## Heart metabolites in CHCHD10 S55L knock-in and wild-type mice at 75, 125 and 225 days

CHCHD10 is a small protein of the mitochondrial intermembrane space. Dominant mutations in it cause multi-system mitochondrial disease in humans. Mice carrying one copy of the S55L knock-in allele, the mouse counterpart of a human disease mutation, develop a mitochondrial cardiomyopathy that worsens with age and eventually becomes fatal. Heart tissue from mutant and wild-type mice was extracted in cold methanol at three ages and analysed by hydrophilic-interaction LC-MS in positive mode.

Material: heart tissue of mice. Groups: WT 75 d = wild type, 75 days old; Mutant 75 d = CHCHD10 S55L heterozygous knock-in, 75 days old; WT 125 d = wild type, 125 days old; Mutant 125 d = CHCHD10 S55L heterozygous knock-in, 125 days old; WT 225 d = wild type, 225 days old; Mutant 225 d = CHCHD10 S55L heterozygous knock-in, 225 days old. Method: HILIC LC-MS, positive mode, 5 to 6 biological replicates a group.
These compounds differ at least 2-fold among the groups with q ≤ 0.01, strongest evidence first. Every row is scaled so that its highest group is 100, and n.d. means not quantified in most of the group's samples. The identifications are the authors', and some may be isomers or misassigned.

- Cystathionine  WT 75 d = 5, Mutant 75 d = 48, WT 125 d = 6, Mutant 125 d = 71, WT 225 d = 10, Mutant 225 d = 100
- Aminoadipic acid  WT 75 d = 13, Mutant 75 d = 76, WT 125 d = 14, Mutant 125 d = 91, WT 225 d = 18, Mutant 225 d = 100
- Proline  WT 75 d = 25, Mutant 75 d = 100, WT 125 d = 13, Mutant 125 d = 47, WT 225 d = 11, Mutant 225 d = 45
- Adenosine  WT 75 d = 100, Mutant 75 d = 77, WT 125 d = 57, Mutant 125 d = 2, WT 225 d = 34, Mutant 225 d = 4
- Glycine  WT 75 d = 19, Mutant 75 d = 100, WT 125 d = 19, Mutant 125 d = 78, WT 225 d = 22, Mutant 225 d = 83
- Glycerophosphocholine  WT 75 d = 19, Mutant 75 d = 47, WT 125 d = 7, Mutant 125 d = 16, WT 225 d = 28, Mutant 225 d = 100
- Orotic acid  WT 75 d = 12, Mutant 75 d = 41, WT 125 d = 18, Mutant 125 d = 69, WT 225 d = 26, Mutant 225 d = 100
- 4-Pyridoxic acid  WT 75 d = 5, Mutant 75 d = 10, WT 125 d = 8, Mutant 125 d = 43, WT 225 d = 14, Mutant 225 d = 100
- N-Acetylcysteine  WT 75 d = 10, Mutant 75 d = 100, WT 125 d = 9, Mutant 125 d = 9, WT 225 d = 13, Mutant 225 d = 13
- Ribose  WT 75 d = 3, Mutant 75 d = 8, WT 125 d = 30, Mutant 125 d = 74, WT 225 d = 30, Mutant 225 d = 100
- Dimethylglycine  WT 75 d = 12, Mutant 75 d = 10, WT 125 d = 100, Mutant 125 d = 40, WT 225 d = 81, Mutant 225 d = 55
- N-Acetylglucosamine 1-phosphate  WT 75 d = 6, Mutant 75 d = 11, WT 125 d = 34, Mutant 125 d = 90, WT 225 d = 77, Mutant 225 d = 100
- Deoxyadenosine  WT 75 d = 68, Mutant 75 d = 100, WT 125 d = 24, Mutant 125 d = 7, WT 225 d = 28, Mutant 225 d = 7
- Asparagine  WT 75 d = 46, Mutant 75 d = 100, WT 125 d = 24, Mutant 125 d = 82, WT 225 d = 24, Mutant 225 d = 62
- Arachidonic acid  WT 75 d = 6, Mutant 75 d = 23, WT 125 d = 72, Mutant 125 d = 51, WT 225 d = 100, Mutant 225 d = 98
- AMP  WT 75 d = 100, Mutant 75 d = 72, WT 125 d = 34, Mutant 125 d = 7, WT 225 d = 88, Mutant 225 d = 20
- Uric acid  WT 75 d = 6, Mutant 75 d = 14, WT 125 d = 57, Mutant 125 d = 100, WT 225 d = 73, Mutant 225 d = 87
- CDP-ethanolamine  WT 75 d = 100, Mutant 75 d = 60, WT 125 d = 13, Mutant 125 d = 5, WT 225 d = 22, Mutant 225 d = 4
- CDP-choline  WT 75 d = 100, Mutant 75 d = 37, WT 125 d = 14, Mutant 125 d = 6, WT 225 d = 13, Mutant 225 d = 3
- Citric acid  WT 75 d = 16, Mutant 75 d = 31, WT 125 d = 23, Mutant 125 d = 32, WT 225 d = 78, Mutant 225 d = 100
- Carnosine  WT 75 d = 18, Mutant 75 d = 100, WT 125 d = 28, Mutant 125 d = 48, WT 225 d = 19, Mutant 225 d = 83
- Valine  WT 75 d = 45, Mutant 75 d = 100, WT 125 d = 29, Mutant 125 d = 55, WT 225 d = 30, Mutant 225 d = 59
- Serine  WT 75 d = 27, Mutant 75 d = 90, WT 125 d = 42, Mutant 125 d = 99, WT 225 d = 43, Mutant 225 d = 100
- Thiamine  WT 75 d = 4, Mutant 75 d = 17, WT 125 d = 72, Mutant 125 d = 100, WT 225 d = 41, Mutant 225 d = 57
- Glyceraldehyde 3-phosphate  WT 75 d = 90, Mutant 75 d = 34, WT 125 d = 68, Mutant 125 d = 15, WT 225 d = 100, Mutant 225 d = 24
- Threonic acid  WT 75 d = 13, Mutant 75 d = 39, WT 125 d = 57, Mutant 125 d = 95, WT 225 d = 83, Mutant 225 d = 100
- AICAR  WT 75 d = 20, Mutant 75 d = 100, WT 125 d = 13, Mutant 125 d = 26, WT 225 d = 34, Mutant 225 d = 53
- Sedoheptulose 7-phosphate  WT 75 d = 17, Mutant 75 d = 44, WT 125 d = 35, Mutant 125 d = 100, WT 225 d = 52, Mutant 225 d = 93
- Adenine  WT 75 d = 100, Mutant 75 d = 53, WT 125 d = 79, Mutant 125 d = 17, WT 225 d = 80, Mutant 225 d = 21
- CAR 16:0  WT 75 d = 11, Mutant 75 d = 23, WT 125 d = 26, Mutant 125 d = 22, WT 225 d = 100, Mutant 225 d = 35
- Galactonic acid  WT 75 d = 32, Mutant 75 d = 70, WT 125 d = 31, Mutant 125 d = 89, WT 225 d = 56, Mutant 225 d = 100
- Indolelactic acid  WT 75 d = 15, Mutant 75 d = 62, WT 125 d = 28, Mutant 125 d = 72, WT 225 d = 47, Mutant 225 d = 100
- Guanine  WT 75 d = 56, Mutant 75 d = 100, WT 125 d = 29, Mutant 125 d = 67, WT 225 d = 22, Mutant 225 d = 43
- Guanidoacetic acid  WT 75 d = 31, Mutant 75 d = 100, WT 125 d = 31, Mutant 125 d = 54, WT 225 d = 39, Mutant 225 d = 59
- Threonine  WT 75 d = 50, Mutant 75 d = 100, WT 125 d = 41, Mutant 125 d = 81, WT 225 d = 39, Mutant 225 d = 94
- Guanosine  WT 75 d = 27, Mutant 75 d = 62, WT 125 d = 32, Mutant 125 d = 100, WT 225 d = 29, Mutant 225 d = 95
- N-Acetylaspartic acid  WT 75 d = 31, Mutant 75 d = 24, WT 125 d = 97, Mutant 125 d = 44, WT 225 d = 100, Mutant 225 d = 50
- N6-Acetyllysine  WT 75 d = 30, Mutant 75 d = 100, WT 125 d = 27, Mutant 125 d = 59, WT 225 d = 47, Mutant 225 d = 68
- Fructose  WT 75 d = 21, Mutant 75 d = 21, WT 125 d = 35, Mutant 125 d = 61, WT 225 d = 77, Mutant 225 d = 100
- Carbamoylaspartic acid  WT 75 d = 26, Mutant 75 d = 80, WT 125 d = 21, Mutant 125 d = 41, WT 225 d = 30, Mutant 225 d = 100
- ADP  WT 75 d = 75, Mutant 75 d = 100, WT 125 d = 50, Mutant 125 d = 19, WT 225 d = 98, Mutant 225 d = 21
- Choline  WT 75 d = 23, Mutant 75 d = 34, WT 125 d = 69, Mutant 125 d = 87, WT 225 d = 84, Mutant 225 d = 100
- dGDP  WT 75 d = 81, Mutant 75 d = 85, WT 125 d = 50, Mutant 125 d = 18, WT 225 d = 100, Mutant 225 d = 20
- CMP  WT 75 d = 47, Mutant 75 d = 100, WT 125 d = 66, Mutant 125 d = 16, WT 225 d = 89, Mutant 225 d = 24
- CAR 4:0  WT 75 d = 100, Mutant 75 d = 41, WT 125 d = 18, Mutant 125 d = 15, WT 225 d = 40, Mutant 225 d = 20
- Urocanic acid  WT 75 d = 69, Mutant 75 d = 100, WT 125 d = 37, Mutant 125 d = 22, WT 225 d = 20, Mutant 225 d = 28
- N-Acetylmethionine  WT 75 d = 18, Mutant 75 d = 57, WT 125 d = 36, Mutant 125 d = 100, WT 225 d = 25, Mutant 225 d = 33
- Argininosuccinic acid  WT 75 d = 25, Mutant 75 d = 71, WT 125 d = 33, Mutant 125 d = 100, WT 225 d = 59, Mutant 225 d = 78
- Methionine  WT 75 d = 48, Mutant 75 d = 100, WT 125 d = 34, Mutant 125 d = 69, WT 225 d = 28, Mutant 225 d = 57
- cis-Aconitic acid  WT 75 d = 36, Mutant 75 d = 100, WT 125 d = 30, Mutant 125 d = 32, WT 225 d = 63, Mutant 225 d = 87
- Nicotinamide riboside  WT 75 d = 19, Mutant 75 d = 29, WT 125 d = 76, Mutant 125 d = 100, WT 225 d = 72, Mutant 225 d = 66
- Ornithine  WT 75 d = 65, Mutant 75 d = 100, WT 125 d = 40, Mutant 125 d = 81, WT 225 d = 30, Mutant 225 d = 68
- Gluconic acid  WT 75 d = 25, Mutant 75 d = 66, WT 125 d = 32, Mutant 125 d = 48, WT 225 d = 56, Mutant 225 d = 100
- Acetylcholine  WT 75 d = 49, Mutant 75 d = 100, WT 125 d = 27, Mutant 125 d = 61, WT 225 d = 49, Mutant 225 d = 69
- Palmitic acid  WT 75 d = 22, Mutant 75 d = 49, WT 125 d = 100, Mutant 125 d = 91, WT 225 d = 99, Mutant 225 d = 74
- Nicotinamide  WT 75 d = 32, Mutant 75 d = 22, WT 125 d = 57, Mutant 125 d = 51, WT 225 d = 100, Mutant 225 d = 66
- Hypotaurine  WT 75 d = 42, Mutant 75 d = 96, WT 125 d = 43, Mutant 125 d = 54, WT 225 d = 39, Mutant 225 d = 100
- myo-Inositol  WT 75 d = 29, Mutant 75 d = 52, WT 125 d = 45, Mutant 125 d = 71, WT 225 d = 79, Mutant 225 d = 100
- IMP  WT 75 d = 62, Mutant 75 d = 100, WT 125 d = 85, Mutant 125 d = 27, WT 225 d = 76, Mutant 225 d = 30
- N-Acetyltryptophan  WT 75 d = 40, Mutant 75 d = 83, WT 125 d = 34, Mutant 125 d = 44, WT 225 d = 89, Mutant 225 d = 100
- Hypoxanthine  WT 75 d = 65, Mutant 75 d = 100, WT 125 d = 28, Mutant 125 d = 30, WT 225 d = 70, Mutant 225 d = 91
- Glutamine  WT 75 d = 100, Mutant 75 d = 62, WT 125 d = 56, Mutant 125 d = 41, WT 225 d = 60, Mutant 225 d = 35
- Phenylalanine  WT 75 d = 46, Mutant 75 d = 100, WT 125 d = 40, Mutant 125 d = 90, WT 225 d = 41, Mutant 225 d = 88
- Uridine  WT 75 d = 41, Mutant 75 d = 42, WT 125 d = 47, Mutant 125 d = 74, WT 225 d = 76, Mutant 225 d = 100
- Carnitine  WT 75 d = 100, Mutant 75 d = 70, WT 125 d = 65, Mutant 125 d = 40, WT 225 d = 56, Mutant 225 d = 34
- Isoleucine  WT 75 d = 44, Mutant 75 d = 100, WT 125 d = 46, Mutant 125 d = 83, WT 225 d = 43, Mutant 225 d = 77
- Leucine  WT 75 d = 35, Mutant 75 d = 100, WT 125 d = 48, Mutant 125 d = 87, WT 225 d = 40, Mutant 225 d = 66
- S-Adenosylmethionine  WT 75 d = 38, Mutant 75 d = 58, WT 125 d = 59, Mutant 125 d = 100, WT 225 d = 56, Mutant 225 d = 85

Cystathionine, an intermediate of the transsulfuration pathway, stays low in wild-type hearts but is markedly higher in mutant hearts at every age. Glycine and serine, both feeding one-carbon metabolism, are also higher in mutant hearts, and so is aminoadipic acid. Adenosine and the phospholipid precursors CDP-choline and CDP-ethanolamine run lower in mutants, although in wild-type hearts they also fall with age.